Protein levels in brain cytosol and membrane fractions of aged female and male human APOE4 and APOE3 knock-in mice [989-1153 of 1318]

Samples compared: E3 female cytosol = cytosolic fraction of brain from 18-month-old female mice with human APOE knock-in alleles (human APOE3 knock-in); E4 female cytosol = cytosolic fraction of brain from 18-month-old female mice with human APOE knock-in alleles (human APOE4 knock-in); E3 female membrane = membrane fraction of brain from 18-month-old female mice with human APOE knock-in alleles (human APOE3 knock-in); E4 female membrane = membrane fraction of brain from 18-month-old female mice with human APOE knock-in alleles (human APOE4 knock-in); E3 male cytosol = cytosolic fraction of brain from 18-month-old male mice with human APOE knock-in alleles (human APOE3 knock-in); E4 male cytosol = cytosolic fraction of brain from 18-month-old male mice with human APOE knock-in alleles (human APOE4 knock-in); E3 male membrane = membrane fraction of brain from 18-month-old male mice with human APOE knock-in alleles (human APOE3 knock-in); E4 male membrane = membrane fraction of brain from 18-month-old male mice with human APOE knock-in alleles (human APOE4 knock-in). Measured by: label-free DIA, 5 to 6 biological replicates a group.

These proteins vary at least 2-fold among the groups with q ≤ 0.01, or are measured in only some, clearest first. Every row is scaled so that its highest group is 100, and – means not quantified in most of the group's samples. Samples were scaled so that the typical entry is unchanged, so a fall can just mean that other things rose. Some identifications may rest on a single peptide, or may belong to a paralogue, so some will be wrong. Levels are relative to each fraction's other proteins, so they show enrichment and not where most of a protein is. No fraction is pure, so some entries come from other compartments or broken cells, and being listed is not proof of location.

gene name	accession	protein name	E3 female cytosol	E4 female cytosol	E3 female membrane	E4 female membrane	E3 male cytosol	E4 male cytosol	E3 male membrane	E4 male membrane
Psmd3	P14685	26S proteasome non-ATPase regulatory subunit 3	100	87	41	39	90	100	60	63
Psmd12	Q9D8W5	26S proteasome non-ATPase regulatory subunit 12	100	82	36	36	81	85	39	40
Rpn2	Q9DBG6	Dolichyl-diphosphooligosaccharide--protein glycosyltransferase subunit 2	41	54	100	98	37	37	66	66
Tnpo2	Q99LG2	Transportin-2	100	97	41	37	67	63	38	38
Dnaja2	Q9QYJ0	DnaJ homolog subfamily A member 2	38	48	88	86	47	53	100	92
Tmcc2	Q80W04	Transmembrane and coiled-coil domains protein 2	100	75	42	39	30	31	65	59
Arl1	P61211	ADP-ribosylation factor-like protein 1	84	100	38	40	55	54	36	37
Pgls	Q9CQ60	6-phosphogluconolactonase	84	78	57	56	96	100	25	25
Ptprn	Q60673	Receptor-type tyrosine-protein phosphatase-like N	59	56	96	100	34	33	55	53
Wdr11	Q8K1X1	WD repeat-containing protein 11	93	100	70	72	42	35	41	40
Scamp3	O35609	Secretory carrier-associated membrane protein 3	41	40	82	83	77	69	97	100
Phf24	Q80TL4	PHD finger protein 24	82	72	41	39	52	54	92	100
Trim9	Q8C7M3	E3 ubiquitin-protein ligase TRIM9	47	47	83	84	31	49	95	100
Faah	O08914	Fatty-acid amide hydrolase 1	38	38	100	100	35	38	68	65
Vps13a	Q5H8C4	Intermembrane lipid transfer protein VPS13A	32	34	69	72	47	40	100	99
Fbxl16	A2RT62	F-box/LRR-repeat protein 16	83	77	47	42	99	100	56	54
Pacsin2	Q9WVE8	Protein kinase C and casein kinase substrate in neurons protein 2	76	72	42	42	100	97	93	93
Ak5	Q920P5	Adenylate kinase isoenzyme 5	62	58	100	91	32	35	74	70
Rasal1	Q9Z268	RasGAP-activating-like protein 1	72	68	97	100	69	77	40	40
Srpk2	O54781	SRSF protein kinase 2	62	56	34	32	91	100	40	47
Arf5	P84084	ADP-ribosylation factor 5	77	36	18	17	37	37	96	100
Gnl1	P36916	Guanine nucleotide-binding protein-like 1	98	95	36	36	100	94	39	37
Acsl3	Q9CZW4	Fatty acid CoA ligase Acsl3	24	24	38	36	44	45	100	98
Itpka	Q8R071	Inositol-trisphosphate 3-kinase A	54	51	51	52	48	54	99	100
Tbc1d24	Q3UUG6	TBC1 domain family member 24	99	98	36	45	100	92	47	53
Actn4	P57780	Alpha-actinin-4	44	52	80	76	35	34	93	100
Ywhag	P61982	14-3-3 protein gamma	100	92	36	35	59	75	48	49
Plcl1	Q3USB7	Inactive phospholipase C-like protein 1	80	70	94	100	68	60	42	37
Dnajb11	Q99KV1	DnaJ homolog subfamily B member 11	47	52	100	99	41	57	89	90
Pls1	Q3V0K9	Plastin-1	100	100	57	63	62	55	34	37
Vac14	Q80WQ2	Protein VAC14 homolog	62	58	81	100	38	37	63	60
Rpl4	Q9D8E6	Large ribosomal subunit protein uL4	84	100	53	50	54	53	35	37
Psmc6	P62334	26S proteasome regulatory subunit 10B	100	91	55	54	70	70	31	31
Rab3a	P63011	Ras-related protein Rab-3A	34	31	41	39	41	44	91	100
Tcp11l1	Q8BTG3	T-complex protein 11-like protein 1	100	99	61	60	40	40	32	27
Camk4	P08414	Calcium/calmodulin-dependent protein kinase type IV	65	59	39	41	94	100	94	83
Wdr13	Q91V09	WD repeat-containing protein 13	94	93	41	46	100	96	71	73
Ywhae	P62259	14-3-3 protein epsilon	100	85	36	38	77	78	42	44
Epb41l1	Q9Z2H5	Band 4.1-like protein 1	54	52	33	32	95	100	55	57
Slc6a7	Q6PGE7	Sodium-dependent proline transporter	22	21	55	54	43	43	100	95
Map1b	P14873	Microtubule-associated protein 1B	30	32	100	100	28	31	41	42
Tubb3	Q9ERD7	Tubulin beta-3 chain	96	100	40	39	78	70	54	58
Myl12b	Q3THE2	Myosin regulatory light chain 12B	43	40	67	77	41	48	100	91
Omg	Q63912	Oligodendrocyte-myelin glycoprotein	39	49	86	84	43	40	93	100
Sh3bgrl2	Q8BG73	SH3 domain-binding glutamic acid-rich-like protein 2	100	86	83	77	35	34	56	50
Trim28	Q62318	Transcription intermediary factor 1-beta	93	92	57	58	95	100	55	49
Tuba4a	P68368	Tubulin alpha-4A chain	96	100	55	50	57	59	29	31
Amph	Q7TQF7	Amphiphysin	79	81	46	46	100	100	75	75
Arpc2	Q9CVB6	Actin-related protein 2/3 complex subunit 2	95	86	43	47	100	97	72	73
Gstz1	Q9WVL0	Maleylacetoacetate isomerase	100	95	60	59	81	77	35	37
Coq9	Q8K1Z0	Ubiquinone biosynthesis protein COQ9, mitochondrial	46	41	79	84	61	62	100	88
Ank2	Q8C8R3	Ankyrin-2	44	42	97	93	28	29	97	100
Syn1	O88935	Synapsin-1	49	46	61	61	58	62	100	95
Nisch	Q80TM9	Nischarin	84	82	44	45	100	98	42	42
Klc1	O88447	Kinesin light chain 1	100	94	57	63	75	64	45	46
Aldh5a1	Q8BWF0	Succinate-semialdehyde dehydrogenase, mitochondrial	37	36	78	73	45	38	92	100
Ap2a1	P17426	AP-2 complex subunit alpha-1	42	36	52	53	50	50	92	100
Vps29	Q9QZ88	Vacuolar protein sorting-associated protein 29	100	84	30	28	42	33	36	36
Msn	P26041	Moesin	62	100	73	69	21	20	42	39
Vps35	Q9EQH3	Vacuolar protein sorting-associated protein 35	100	96	47	47	80	72	49	49
Mob4	Q6PEB6	MOB-like protein phocein	45	43	35	43	30	54	89	100
Plcxd3	Q8BLJ3	PI-PLC X domain-containing protein 3	100	94	13	22	92	82	34	40
Ncan	P55066	Neurocan core protein	68	65	44	44	100	98	56	56
Mrtfb	P59759	Myocardin-related transcription factor B	36	33	66	58	57	62	100	94
Rab7a	P51150	Ras-related protein Rab-7a	41	44	94	100	56	54	75	78
Map1a	Q9QYR6	Microtubule-associated protein 1A	66	100	37	38	57	59	27	26
Ahcyl1	Q80SW1	S-adenosylhomocysteine hydrolase-like protein 1	40	51	83	86	59	53	98	100
Ppp2r5b	Q6PD28	Serine/threonine-protein phosphatase 2A 56 kDa regulatory subunit beta isoform	97	100	47	52	82	80	31	30
St13	Q99L47	Hsc70-interacting protein	93	100	34	38	89	94	38	38
Caprin1	Q60865	Caprin-1	74	98	42	38	100	95	44	47
Etfa	Q99LC5	Electron transfer flavoprotein subunit alpha, mitochondrial	100	94	72	77	50	48	43	42
Idh3a	Q9D6R2	Isocitrate dehydrogenase [NAD] subunit alpha, mitochondrial	49	47	64	67	88	82	97	100
Rab12	P35283	Ras-related protein Rab-12	36	39	96	100	56	53	86	93
Ca8	P28651	Carbonic anhydrase-related protein	97	100	30	31	92	87	29	31
Atp1a4	Q9WV27	Sodium/potassium-transporting ATPase subunit alpha-4	16	32	19	20	25	26	100	99
Eif4g2	Q62448	Eukaryotic translation initiation factor 4 gamma 2	100	92	62	66	54	51	23	20
Hip1r	Q9JKY5	Huntingtin-interacting protein 1-related protein	98	100	83	82	49	50	63	70
Ckap5	A2AGT5	Cytoskeleton-associated protein 5	37	42	100	100	74	69	77	74
Ncald	Q91X97	Neurocalcin-delta	37	40	90	100	88	84	66	70
Mccc1	Q99MR8	Methylcrotonoyl-CoA carboxylase subunit alpha, mitochondrial	50	49	67	64	56	59	100	100
Syngr3	Q8R191	Synaptogyrin-3	37	35	66	65	61	42	100	99
Ralgapb	Q8BQZ4	Ral GTPase-activating protein subunit beta	83	69	100	95	32	32	70	68
Btf3	Q64152	Transcription factor BTF3	99	100	45	44	53	51	43	34
Fech	P22315	Ferrochelatase, mitochondrial	73	47	69	69	27	29	93	100
Sirt5	Q8K2C6	NAD-dependent protein deacylase sirtuin-5, mitochondrial	58	62	31	33	68	100	67	66
Cs	Q9CZU6	Citrate synthase, mitochondrial	44	41	99	100	46	44	95	100
Arfip2	Q8K221	Arfaptin-2	43	43	38	43	100	98	60	63
Snrpb	P27048	Small nuclear ribonucleoprotein-associated protein B	55	53	100	83	34	27	57	58
Map1lc3a	Q91VR7	Microtubule-associated protein 1 light chain 3 alpha	35	43	35	39	100	100	30	30
Slc17a6	Q8BLE7	Vesicular glutamate transporter 2	77	76	90	100	30	41	100	95
Cbr2	P08074	Carbonyl reductase [NADPH] 2	43	24	20	12	49	100	9	15
Scyl2	Q8CFE4	SCY1-like protein 2	96	100	81	84	55	54	47	48
Abhd6	Q8R2Y0	Monoacylglycerol lipase ABHD6	90	100	88	85	39	38	91	93
Camsap2	Q8C1B1	Calmodulin-regulated spectrin-associated protein 2	76	100	36	41	31	27	47	46
Ppp2r1b	Q7TNP2	Serine/threonine-protein phosphatase 2A 65 kDa regulatory subunit A beta isoform	100	99	36	26	90	82	72	74
Fth1	P09528	Ferritin heavy chain	78	59	26	28	79	100	42	42
Khsrp	Q3U0V1	Far upstream element-binding protein 2	87	100	82	80	59	57	43	40
Cct8	P42932	T-complex protein 1 subunit theta	100	92	58	57	62	58	51	50
Kpnb1	P70168	Importin subunit beta-1	100	86	59	62	56	51	30	30
Farsa	Q8C0C7	Phenylalanine--tRNA ligase alpha subunit	100	98	67	63	79	87	39	38
Rtn1	Q8K0T0	Reticulon-1	59	61	79	82	50	50	100	94
Hnrnpf	Q9Z2X1	Heterogeneous nuclear ribonucleoprotein F	90	100	35	41	94	91	39	49
Snx27	Q3UHD6	Sorting nexin-27	93	100	42	40	45	41	55	56
Arl8b	Q9CQW2	ADP-ribosylation factor-like protein 8B	21	32	94	100	34	33	53	56
Wdr81	Q5ND34	WD repeat-containing protein 81	100	93	41	30	82	85	26	21
Hspd1	P63038	60 kDa heat shock protein, mitochondrial	35	47	100	98	41	42	64	65
Ppp3r1	Q63810	Calcineurin subunit B type 1	73	76	46	47	100	97	47	43
Rps23	P62267	Small ribosomal subunit protein uS12	95	96	49	46	100	71	39	38
Capns1	O88456	Calpain small subunit 1	97	100	50	52	72	68	47	45
Myo18a	Q9JMH9	Unconventional myosin-XVIIIa	64	71	99	98	40	45	99	100
Hsd17b10	O08756	3-hydroxyacyl-CoA dehydrogenase type-2	53	50	82	79	54	51	100	97
Eif6	O55135	Eukaryotic translation initiation factor 6	50	70	17	16	100	92	44	41
Hpcal1	P62748	Hippocalcin-like protein 1	39	45	100	99	78	74	36	34
Csnk2a1	Q60737	Casein kinase II subunit alpha	100	97	90	93	79	76	46	47
Aldh4a1	Q8CHT0	Delta-1-pyrroline-5-carboxylate dehydrogenase, mitochondrial	51	50	37	35	82	100	37	36
Eif2s3x	Q9Z0N1	Eukaryotic translation initiation factor 2 subunit 3, X-linked	95	100	73	75	63	73	42	42
Ptk2	P34152	Focal adhesion kinase 1	100	92	55	57	44	49	40	39
Psd3	Q2PFD7	PH and SEC7 domain-containing protein 3	48	50	64	58	70	78	100	99
Sparcl1	P70663	SPARC-like protein 1	93	100	59	59	60	54	37	26
Pgm1	Q9D0F9	Phosphoglucomutase-1	100	92	30	29	96	85	43	44
Dhx15	O35286	ATP-dependent RNA helicase DHX15	63	100	49	48	52	47	25	23
Osbpl8	B9EJ86	Oxysterol-binding protein-related protein 8	42	42	100	97	49	46	89	91
Rpl17	Q9CPR4	Large ribosomal subunit protein uL22	74	78	54	53	88	100	48	47
Mon2	Q80TL7	Protein MON2 homolog	100	98	37	40	63	58	75	75
Calb1	P12658	Calbindin	100	87	38	40	54	66	36	36
Cyb5a	P56395	Cytochrome b5	45	46	64	62	35	45	100	94
Kif21a	Q9QXL2	Kinesin-like protein KIF21A	100	94	48	54	98	99	55	56
Eef1a2	P62631	Elongation factor 1-alpha 2	95	100	55	59	46	38	30	31
Tuba1c	P68373	Tubulin alpha-1C chain	90	79	53	55	100	86	33	32
Dctn2	Q99KJ8	Dynactin subunit 2	100	93	87	90	81	84	49	50
Ewsr1	Q61545	RNA-binding protein EWS	37	42	40	39	89	100	49	50
Mtcl3	Q6NZL0	Microtubule cross-linking factor 3	36	35	96	100	47	60	67	65
Phyhip	Q8K0S0	Phytanoyl-CoA hydroxylase-interacting protein	96	86	28	29	100	95	34	35
Isca2	Q9DCB8	Iron-sulfur cluster assembly 2 homolog, mitochondrial	93	72	80	82	42	52	100	99
Dynll2	Q9D0M5	Dynein light chain 2, cytoplasmic	44	28	60	64	31	31	90	100
Ap1b1	O35643	AP-1 complex subunit beta-1	83	72	98	100	61	54	49	52
Farp1	F8VPU2	FERM, ARHGEF and pleckstrin domain-containing protein 1	36	33	100	96	40	43	65	63
Xpo1	Q6P5F9	Exportin-1	74	90	68	65	100	92	28	30
Tom1	O88746	Target of Myb1 membrane trafficking protein	79	89	41	44	69	73	100	98
Gsn	P13020	Gelsolin	35	31	49	48	100	97	50	48
Rab11fip5	Q8R361	Rab11 family-interacting protein 5	37	41	95	100	52	51	93	96
Pcca	Q91ZA3	Propionyl-CoA carboxylase alpha chain, mitochondrial	34	33	44	40	100	96	75	68
Stub1	Q9WUD1	E3 ubiquitin-protein ligase CHIP	100	78	17	21	80	94	92	95
Eipr1	Q8K0G5	EARP and GARP complex-interacting protein 1	88	80	42	44	96	100	51	51
Ilf2	Q9CXY6	Interleukin enhancer-binding factor 2	43	49	90	100	66	63	67	68
Rcn2	Q8BP92	Reticulocalbin-2	91	75	100	98	30	51	81	73
Dctn4	Q8CBY8	Dynactin subunit 4	84	83	43	45	84	100	62	65
Etfb	Q9DCW4	Electron transfer flavoprotein subunit beta	100	100	79	79	82	78	49	51
Ivd	Q9JHI5	Isovaleryl-CoA dehydrogenase, mitochondrial	61	59	50	50	100	89	50	49
Bcas3	Q8CCN5	BCAS3 microtubule associated cell migration factor	100	97	47	52	46	45	37	39
Pdia4	P08003	Protein disulfide-isomerase A4	79	73	47	43	99	100	94	87
Ube3c	Q80U95	Ubiquitin-protein ligase E3C	100	60	53	51	27	28	54	50
Exoc8	Q6PGF7	Exocyst complex component 8	35	35	47	45	39	35	100	92
Tnks1bp1	P58871	182 kDa tankyrase-1-binding protein	74	73	44	47	100	92	93	96
Gad2	P48320	Glutamate decarboxylase 2	67	67	70	81	100	84	43	48
Itsn2	Q9Z0R6	Intersectin-2	29	28	100	87	24	28	61	59
C2cd4c	Q5HZI2	C2 calcium-dependent domain-containing protein 4C	55	52	58	67	31	72	99	100
Erp44	Q9D1Q6	Endoplasmic reticulum resident protein 44	83	88	100	99	67	91	48	55
Csnk1d	Q9DC28	Casein kinase I isoform delta	44	50	93	100	66	65	86	90
Strn	O55106	Striatin	40	31	57	60	61	58	95	100
Ndrg4	Q8BTG7	Protein NDRG4	78	81	44	46	100	94	63	64
Tmx3	Q8BXZ1	Protein disulfide-isomerase TMX3	43	51	95	99	54	51	100	97
Rab4b	Q91ZR1	Ras-related protein Rab-4B	20	27	97	100	12	12	20	20
Ptpn5	P54830	Tyrosine-protein phosphatase non-receptor type 5	64	50	19	16	100	75	48	49
Wdr37	Q8CBE3	WD repeat-containing protein 37	100	95	97	98	47	43	76	77